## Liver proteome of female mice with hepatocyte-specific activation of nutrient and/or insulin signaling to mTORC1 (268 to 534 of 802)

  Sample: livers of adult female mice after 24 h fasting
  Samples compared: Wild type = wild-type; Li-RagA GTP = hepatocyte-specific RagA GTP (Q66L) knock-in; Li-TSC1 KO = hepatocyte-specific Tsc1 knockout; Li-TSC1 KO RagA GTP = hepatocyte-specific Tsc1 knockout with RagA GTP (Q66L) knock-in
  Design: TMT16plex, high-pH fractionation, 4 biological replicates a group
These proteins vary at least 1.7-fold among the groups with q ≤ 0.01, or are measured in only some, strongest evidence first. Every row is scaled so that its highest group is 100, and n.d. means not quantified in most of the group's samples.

gene,protein_id,protein,Wild type,Li-RagA GTP,Li-TSC1 KO,Li-TSC1 KO RagA GTP
Cyp4f14,Q9EP75,Leukotriene-B4 omega-hydroxylase 3,100,100,80,44
Stbd1,Q8C7E7,Starch-binding domain-containing protein 1,47,42,48,100
Ppp1r1b,Q60829,Protein phosphatase 1 regulatory subunit 1B,23,17,100,20
Atp11a,P98197,Phospholipid-transporting ATPase IH,44,46,62,100
Tprn,A2AI08,Taperin,40,43,67,100
Mpo,P11247,Myeloperoxidase,41,39,38,100
Ace,P09470,Angiotensin-converting enzyme,46,42,48,100
Hpgd,Q8VCC1,15-hydroxyprostaglandin dehydrogenase [NAD(+)],100,86,82,39
Ca5a,P23589,"Carbonic anhydrase 5A, mitochondrial",93,100,78,43
Gk,Q64516,Glycerol kinase,100,85,79,49
Asgr2,P24721,Asialoglycoprotein receptor 2,100,88,80,43
Cenpv,Q9CXS4,Centromere protein V,100,72,84,44
Tmem176b,Q9R1Q6,Transmembrane protein 176B,44,46,47,100
Cyp3a16,Q64481,Cytochrome P450 3A16,100,16,20,9
Gvin1,Q80SU7,Interferon-induced very large GTPase 1,29,35,40,100
Selenbp1,P17563,Methanethiol oxidase,46,64,63,100
Fcn1,O70165,Ficolin-1,100,78,72,42
Jpt2,Q6PGH2,Jupiter microtubule associated homolog 2,48,53,67,100
Mthfd1l,Q3V3R1,"Monofunctional C1-tetrahydrofolate synthase, mitochondrial",42,48,42,100
Sqstm1,Q64337,Sequestosome-1,42,45,46,100
Hacl1,Q9QXE0,2-hydroxyacyl-CoA lyase 1,97,100,73,47
H2-Aa,P14434,"H-2 class II histocompatibility antigen, A-B alpha chain",35,37,63,100
Micall2,Q3TN34,MICAL-like protein 2,46,45,85,100
Cpt2,P52825,"Carnitine O-palmitoyltransferase 2, mitochondrial",100,79,73,49
Gck,P52792,Hexokinase-4,100,75,80,40
Itgam,P05555,Integrin alpha-M,43,40,42,100
Slc38a3,Q9DCP2,Sodium-coupled neutral amino acid transporter 3,100,70,49,39
Lrat,Q9JI60,Lecithin retinol acyltransferase,100,78,82,45
Myof,Q69ZN7,Myoferlin,44,43,59,100
Shmt1,P50431,"Serine hydroxymethyltransferase, cytosolic",100,94,75,45
Etfa,Q99LC5,"Electron transfer flavoprotein subunit alpha, mitochondrial",100,96,73,50
Acot2,Q9QYR9,"Acyl-coenzyme A thioesterase 2, mitochondrial",100,63,54,36
Dynll1,P63168,"Dynein light chain 1, cytoplasmic",55,51,40,100
Mmp8,O70138,Neutrophil collagenase,40,35,34,100
Ap1ar,E9PYF7,AP1AR,46,56,72,100
Myl12b,Q3THE2,Myosin regulatory light chain 12B,49,53,58,100
Chsy3,Q5DTK1,Chondroitin sulfate synthase 3,36,39,68,100
Tmsb4x,P20065,Thymosin beta-4,38,41,53,100
Pdap1,Q3UHX2,28 kDa heat- and acid-stable phosphoprotein,54,60,62,100
Afm,O89020,Afamin,100,72,66,42
Ces1b,D3Z5G7,Carboxylic ester hydrolase,100,93,69,43
Niban1,Q3UW53,Protein Niban 1,41,39,44,100
Spats2,Q8K1N4,Spermatogenesis-associated serine-rich protein 2,47,52,69,100
Fads2,Q9Z0R9,Acyl-CoA 6-desaturase,91,87,100,43
Slc29a1,Q9JIM1,Equilibrative nucleoside transporter 1,100,96,84,52
Mast2,Q60592,Microtubule-associated serine/threonine-protein kinase 2,33,37,54,100
Gsta4,P24472,Glutathione S-transferase A4,45,56,47,100
Tpm1,F8WID5,"Tropomyosin 1, alpha",49,46,50,100
Cdh1,P09803,Cadherin-1,50,52,84,100
Abcd2,Q61285,ATP-binding cassette sub-family D member 2,90,100,85,46
Prelp,Q9JK53,Prolargin,44,39,51,100
Pawr,Q925B0,PRKC apoptosis WT1 regulator protein,46,48,59,100
Rtf2,Q99K95,Replication termination factor 2,100,83,78,47
Mmp9,P41245,Matrix metalloproteinase-9,46,40,39,100
Ccl9,P51670,C-C motif chemokine 9,40,38,39,100
Col5a1,O88207,Collagen alpha-1(V) chain,43,43,47,100
Uxs1,Q91XL3,UDP-glucuronic acid decarboxylase 1,48,60,57,100
Csrp1,P97315,Cysteine and glycine-rich protein 1,45,46,66,100
Elapor1,A2AFS3,Endosome/lysosome-associated apoptosis and autophagy regulator 1,44,42,64,100
Map7d1,A2AJI1,MAP7 domain containing 1,49,49,56,100
Tgm2,P21981,Protein-glutamine gamma-glutamyltransferase 2,49,41,51,100
Tagln2,Q9WVA4,Transgelin-2,46,46,58,100
Cd81,P35762,CD81 antigen,78,67,100,49
Fbn1,Q61554,Fibrillin-1,48,46,55,100
Gorasp2,Q99JX3,Golgi reassembly-stacking protein 2,55,59,65,100
Bdh1,Q80XN0,"D-beta-hydroxybutyrate dehydrogenase, mitochondrial",100,85,81,51
Chil3,O35744,Chitinase-like protein 3,52,36,35,100
Dmtn,Q9WV69,Dematin,100,75,55,40
Cast,P51125,Calpastatin,54,56,61,100
Bad,Q61337,Bcl2-associated agonist of cell death,53,65,64,100
Etfb,Q9DCW4,Electron transfer flavoprotein subunit beta,100,96,75,53
Hsd11b1,P50172,11-beta-hydroxysteroid dehydrogenase 1,95,100,87,47
Inhca,Q9DBD0,Inhibitor of carbonic anhydrase,100,81,78,47
Irak3,Q8K4B2,Interleukin-1 receptor-associated kinase 3,44,45,51,100
Cyp2b13,A6H6J2,Cytochrome P450,68,100,57,31
Ninj1,O70131,Ninjurin-1,92,90,100,38
Ltf,P08071,Lactotransferrin,47,40,40,100
Scrn3,Q3TMH2,Secernin-3,100,93,81,52
Trim47,Q8C0E3,E3 ubiquitin-protein ligase TRIM47,52,44,54,100
Col6a5,A6H584,Collagen alpha-5(VI) chain,41,43,43,100
Pnpla2,Q8BJ56,Patatin-like phospholipase domain-containing protein 2,100,80,68,37
H1-5,P43276,Histone H1.5,46,48,59,100
Plec,Q9QXS1,Plectin,56,62,67,100
Dhrs1,Q99L04,Dehydrogenase/reductase SDR family member 1,100,96,86,51
Plscr1,Q9JJ00,Phospholipid scramblase 1,48,54,72,100
Rmdn2,Q8BSE0,Regulator of microtubule dynamics protein 2,100,96,87,51
Aldh9a1,Q9JLJ2,4-trimethylaminobutyraldehyde dehydrogenase,100,94,82,50
Sptlc2,P97363,Serine palmitoyltransferase 2,47,48,58,100
Acyp2,P56375,Acylphosphatase-2,51,53,55,100
Epx,P49290,Eosinophil peroxidase,35,38,47,100
Hykk,Q5U5V2,Hydroxylysine kinase,90,84,100,53
Ppp1r3g,Q9CW07,Protein phosphatase 1 regulatory subunit 3G,100,84,67,39
Htatip2,Q9Z2G9,Protein HTATIP2,50,64,45,100
Eif4g3,Q80XI3,Eukaryotic translation initiation factor 4 gamma 3,55,63,69,100
Abcc6,Q9R1S7,ATP-binding cassette sub-family C member 6,100,96,100,56
Me1,P06801,NADP-dependent malic enzyme,100,80,53,38
Gm4952,Q5FW57,Glycine N-acyltransferase-like protein,100,75,76,48
Cpb2,Q9JHH6,Carboxypeptidase B2,49,49,52,100
Dpys,Q9EQF5,Dihydropyrimidinase,100,93,87,49
Tst,P52196,Thiosulfate sulfurtransferase,100,98,77,54
Sh3bgrl3,Q91VW3,SH3 domain-binding glutamic acid-rich-like protein 3,51,47,62,100
Aktip,Q64362,AKT-interacting protein,54,58,86,100
Tpt1,P63028,Translationally-controlled tumor protein,51,58,57,100
Atp2b4,Q6Q477,Plasma membrane calcium-transporting ATPase 4,100,85,81,53
Abcd3,P55096,ATP-binding cassette sub-family D member 3,100,93,77,47
Cyp2b9,P12790,Cytochrome P450 2B9,96,100,83,44
Stk10,O55098,Serine/threonine-protein kinase 10,50,51,59,100
Raph1,F2Z3U3,Ras association (RalGDS/AF-6) and pleckstrin homology domains 1,56,58,58,100
Lbp,Q61805,Lipopolysaccharide-binding protein,58,53,55,100
Acsm5,Q8BGA8,"Acyl-coenzyme A synthetase ACSM5, mitochondrial",98,100,81,56
Abr,Q5SSL4,Active breakpoint cluster region-related protein,49,50,62,100
Dpysl3,Q62188,Dihydropyrimidinase-related protein 3,50,47,60,100
Nadk2,Q8C5H8,"NAD kinase 2, mitochondrial",100,100,67,55
Capg,P24452,Macrophage-capping protein,49,47,63,100
Gaa,P70699,Lysosomal alpha-glucosidase,100,90,62,55
Arhgdia,Q99PT1,Rho GDP-dissociation inhibitor 1,58,54,56,100
Pck2,Q8BH04,"Phosphoenolpyruvate carboxykinase [GTP], mitochondrial",44,51,59,100
Brap,Q99MP8,BRCA1-associated protein,97,100,94,57
Mug2,P28666,Murinoglobulin-2,62,56,41,100
Ada,P03958,Adenosine deaminase,100,87,79,54
Pigr,O70570,Polymeric immunoglobulin receptor,44,60,67,100
Hadha,Q8BMS1,"Trifunctional enzyme subunit alpha, mitochondrial",100,89,87,55
Pgd,Q9DCD0,"6-phosphogluconate dehydrogenase, decarboxylating",57,55,53,100
Gm7694,J3QNH8,Predicted gene 7694,49,50,57,100
Dhrs9,Q58NB6,Dehydrogenase/reductase SDR family member 9,45,62,58,100
Nenf,Q9CQ45,Neudesin,41,41,46,100
Emilin1,Q99K41,EMILIN-1,52,49,57,100
Serpina6,Q06770,Corticosteroid-binding globulin,100,69,65,42
Fchsd1,Q6PFY1,F-BAR and double SH3 domains protein 1,42,48,66,100
Rexo2,Q9D8S4,"Oligoribonuclease, mitochondrial",51,57,60,100
Decr2,Q9WV68,"Peroxisomal 2,4-dienoyl-CoA reductase [(3E)-enoyl-CoA-producing]",98,100,98,53
Pon1,P52430,Serum paraoxonase/arylesterase 1,100,76,61,40
Serpina1e,Q00898,Alpha-1-antitrypsin 1-5,100,62,48,20
Cyp2c54,Q6XVG2,Cytochrome P450 2C54,84,100,59,32
Itih3,Q61704,Inter-alpha-trypsin inhibitor heavy chain H3,55,52,44,100
P3h1,Q3V1T4,Prolyl 3-hydroxylase 1,54,49,57,100
Ppbp,Q9EQI5,Chemokine subfamily B Cys-X-Cys,100,71,68,44
Slc5a1,Q8C3K6,Sodium/glucose cotransporter 1,30,23,100,37
Acp5,Q05117,Tartrate-resistant acid phosphatase type 5,100,82,76,55
Inhbc,P55104,Inhibin beta C chain,100,64,59,41
Gbe1,Q9D6Y9,"1,4-alpha-glucan-branching enzyme",100,97,88,52
Slc22a23,Q3UHH2,Solute carrier family 22 member 23,100,83,85,54
Col12a1,Q60847,Collagen alpha-1(XII) chain,43,45,51,100
Treml1,Q8K558,Trem-like transcript 1 protein,100,75,62,43
Nceh1,Q8BLF1,Neutral cholesterol ester hydrolase 1,100,75,76,53
Slc3a1,Q91WV7,Amino acid transporter heavy chain SLC3A1,47,51,53,100
Aacs,Q9D2R0,Acetoacetyl-CoA synthetase,96,100,87,40
Itgb3,O54890,Integrin beta-3,100,81,66,49
Dap,Q91XC8,Death-associated protein 1,51,46,76,100
Tsen2,Q6P7W5,tRNA-splicing endonuclease subunit Sen2,32,36,51,100
Mlec,Q6ZQI3,Malectin,53,57,63,100
Fgf1,P61148,Fibroblast growth factor 1,100,97,85,50
Hpx,Q91X72,Hemopexin,52,50,64,100
Fen1,P39749,Flap endonuclease 1,53,58,63,100
Dmgdh,Q9DBT9,"Dimethylglycine dehydrogenase, mitochondrial",98,100,70,49
Irs1,P35569,Insulin receptor substrate 1,100,96,96,51
Hsd17b11,Q9EQ06,Estradiol 17-beta-dehydrogenase 11,100,95,91,47
Alad,P10518,Delta-aminolevulinic acid dehydratase,100,83,69,56
Dapk2,Q8VDF3,Death-associated protein kinase 2,100,86,85,52
Nebl,Q9DC07,LIM zinc-binding domain-containing Nebulette,38,48,89,100
Endog,O08600,"Endonuclease G, mitochondrial",96,89,100,52
Apoe,P08226,Apolipoprotein E,51,57,60,100
Pgghg,Q8BP56,Protein-glucosylgalactosylhydroxylysine glucosidase,100,95,76,57
Pygl,Q9ET01,"Glycogen phosphorylase, liver form",100,99,86,49
Sult1b1,Q9QWG7,Sulfotransferase 1B1,100,98,78,46
C3,P01027,Complement C3,78,68,49,100
Cd300lg,Q1ERP8,CMRF35-like molecule 9,100,98,90,57
Bax,Q07813,Apoptosis regulator BAX,50,55,68,100
Cd1d1/Cd1d2,P11609,Antigen-presenting glycoprotein CD1d1,100,89,48,52
Cyp2c70,Q91W64,Cytochrome P450 2C70,47,59,41,100
Calcrl,Q9R1W5,Calcitonin gene-related peptide type 1 receptor,100,88,83,49
Lgals1,P16045,Galectin-1,60,49,70,100
Bgn,P28653,Biglycan,47,44,58,100
Adhfe1,Q8R0N6,"Hydroxyacid-oxoacid transhydrogenase, mitochondrial",100,98,80,54
Gmds,Q8K0C9,"GDP-mannose 4,6 dehydratase",53,60,77,100
Iah1,Q9DB29,Isoamyl acetate-hydrolyzing esterase 1 homolog,100,93,80,53
Acadm,P45952,"Medium-chain specific acyl-CoA dehydrogenase, mitochondrial",100,84,72,54
Macrod1,Q922B1,ADP-ribose glycohydrolase MACROD1,93,100,84,53
Inmt,P40936,Indolethylamine N-methyltransferase,100,98,77,48
Tnks2,Q3UES3,Poly [ADP-ribose] polymerase tankyrase-2,88,81,100,53
Tmsb15l,Q8C0W0,Thymosin beta 15b like,45,70,90,100
Lonp2,Q9DBN5,"Lon protease homolog 2, peroxisomal",100,87,79,54
Mettl26,Q9DCS2,Methyltransferase-like 26,100,80,66,52
Cpt1a,P97742,"Carnitine O-palmitoyltransferase 1, liver isoform",100,98,91,54
Gstt1,Q64471,Glutathione S-transferase theta-1,100,93,84,51
Slc25a25,A2ASZ8,Mitochondrial adenyl nucleotide antiporter SLC25A25,89,100,79,53
Cyp4f15,Q99N18,Cytochrome P450 CYP4F15,100,99,75,50
Gstm1,P10649,Glutathione S-transferase Mu 1,48,60,53,100
Fabp2,P55050,"Fatty acid-binding protein, intestinal",77,69,100,45
Bphl,Q8R164,Serine hydrolase BPHL,100,96,85,56
Sardh,Q99LB7,"Sarcosine dehydrogenase, mitochondrial",75,100,62,51
Cald1,E9QA15,Caldesmon 1,55,55,62,100
Cyb5r1,Q9DB73,NADH-cytochrome b5 reductase 1,58,59,53,100
Zpr1,Q62384,Zinc finger protein ZPR1,57,56,55,100
Hps1,O08983,BLOC-3 complex member HPS1,57,54,100,61
Maged2,Q9ER67,Melanoma-associated antigen D1,52,57,61,100
Hao2,Q9NYQ2,2-Hydroxyacid oxidase 2,100,75,41,32
Acy3,Q91XE4,N-acyl-aromatic-L-amino acid amidohydrolase (carboxylate-forming),100,87,78,52
Akr1c6,P70694,Estradiol 17 beta-dehydrogenase 5,100,87,77,50
Ugt1a1,Q63886,UDP-glucuronosyltransferase 1A1,100,89,76,51
C1galt1c1,Q9JMG2,C1GALT1-specific chaperone 1,57,66,68,100
Map4,P27546,Microtubule-associated protein 4,56,55,72,100
Lacc1,Q8BZT9,Purine nucleoside phosphorylase LACC1,55,63,71,100
Agmat,A2AS89,"Guanidino acid hydrolase, mitochondrial",88,100,81,55
Slc20a2,Q80UP8,Sodium-dependent phosphate transporter 2,100,91,89,55
Coro1a,O89053,Coronin-1A,56,51,59,100
Ckap4,Q8BMK4,Cytoskeleton-associated protein 4,53,51,61,100
Tm6sf2,Q8R1J1,Transmembrane 6 superfamily member 2,98,100,79,55
Gypc,Q78HU7,Glycophorin-C,100,86,84,49
Bbox1,Q924Y0,Gamma-butyrobetaine dioxygenase,100,93,88,54
Hmgb2,P30681,High mobility group protein B2,55,54,63,100
Igfbp2,P47877,Insulin-like growth factor-binding protein 2,84,100,85,54
Tmem160,Q9D938,Transmembrane protein 160,48,63,68,100
Scpep1,Q920A5,Retinoid-inducible serine carboxypeptidase,100,98,55,68
Plin3,Q9DBG5,Perilipin-3,54,57,100,84
Myh14,Q6URW6,Myosin-14,57,63,74,100
Prodh2,Q8VCZ9,Hydroxyproline dehydrogenase,100,98,68,49
Mzb1,Q9D8I1,Marginal zone B- and B1-cell-specific protein,55,46,35,100
Btd,Q8CIF4,Biotinidase,100,91,63,57
Cd163,Q2VLH6,Scavenger receptor cysteine-rich type 1 protein M130,100,83,75,46
Man1b1,A2AJ15,"Endoplasmic reticulum mannosyl-oligosaccharide 1,2-alpha-mannosidase",57,59,68,100
Abhd6,Q8R2Y0,Monoacylglycerol lipase ABHD6,99,100,72,50
Slc2a9,Q3T9X0,"Solute carrier family 2, facilitated glucose transporter member 9",100,100,75,55
Eif1ad,Q3THJ3,Probable RNA-binding protein EIF1AD,54,56,73,100
Alas1,Q8VC19,"5-aminolevulinate synthase, non-specific, mitochondrial",86,100,51,36
Prtn3,Q61096,Myeloblastin,52,49,49,100
Slc35d1,A2AKQ0,Nucleotide sugar transporter SLC35D1,55,64,52,100
Fyb2,A2A995,FYN-binding protein 2,53,49,52,100
Akr1b1,P45376,Aldo-keto reductase family 1 member B1,53,56,68,100
Asah2,Q9JHE3,Neutral ceramidase,92,100,57,53
Flna,Q8BTM8,Filamin-A,59,54,62,100
Tpm4,Q6IRU2,Tropomyosin alpha-4 chain,58,53,55,100
Cfh,P06909,Complement factor H,63,54,53,100
Ephx2,P34914,Bifunctional epoxide hydrolase 2,100,91,91,54
Gpx7,Q99LJ6,Glutathione peroxidase 7,57,59,71,100
Sdhaf2,Q8C6I2,"Succinate dehydrogenase assembly factor 2, mitochondrial",77,100,64,54
Papss2,O88428,Bifunctional 3'-phosphoadenosine 5'-phosphosulfate synthase 2,81,100,78,51
Msrb1,Q9JLC3,Methionine-R-sulfoxide reductase B1,100,91,82,53
Mcm3,P25206,DNA replication licensing factor MCM3,41,55,56,100
Snapin,Q9Z266,SNARE-associated protein Snapin,57,62,66,100
Ces1c,P23953,Carboxylesterase 1C,100,88,75,51
Mgam,B5THE2,"Sucrase-isomaltase, intestinal",100,87,75,55
Pdcd4,Q61823,Programmed cell death protein 4,98,71,100,50
Postn,Q62009,Periostin,63,58,54,100
Tat,Q8QZR1,Tyrosine aminotransferase,47,90,50,100
Sult3a1,O35403,Amine sulfotransferase,100,62,46,31
Il1rap,Q61730,Interleukin-1 receptor accessory protein,94,100,82,40
Raet1d,Q9JI58,Retinoic acid early-inducible protein 1-delta,66,50,42,100
Ecm1,Q61508,Extracellular matrix protein 1,100,85,70,56
Sdf4,Q61112,45 kDa calcium-binding protein,52,62,63,100
Cyp2c40,P56657,Cytochrome P450 2C40,100,75,65,46
Isoc2a,P85094,Isochorismatase domain-containing protein 2A,100,86,82,52
Acot4,Q8BWN8,Peroxisomal succinyl-coenzyme A thioesterase,97,100,87,53
Hid1,Q8R1F6,Protein HID1,53,50,72,100
Acad10,Q8K370,Acyl-CoA dehydrogenase family member 10,92,100,88,54
Slc6a12,P31651,Sodium- and chloride-dependent betaine transporter,97,100,72,54
Dhrs7l,A0A140LIS8,Dehydrogenase/reductase 7 like 1,91,100,85,52
Ctsc,P97821,Dipeptidyl peptidase 1,60,64,50,100
Hbq1b,Q3U0A6,Globin d1,100,80,66,51
Sdr42e1,Q9D665,Short-chain dehydrogenase/reductase family 42E member 1,100,96,74,54
Dazap1,Q9JII5,DAZ-associated protein 1,100,79,75,52
Tpm3-rs7,D3Z2H9,"Tropomyosin 3, related sequence 7",57,64,68,100
Aprt,P08030,Adenine phosphoribosyltransferase,57,64,94,100
Cyp2c68,K7N6C2,"Cytochrome P450, family 2, subfamily c, polypeptide 68",100,98,79,55
Shpk,Q9D5J6,Sedoheptulokinase,100,94,85,57
Gulo,P58710,L-gulonolactone oxidase,100,87,77,52
Sptlc1,O35704,Serine palmitoyltransferase 1,57,61,68,100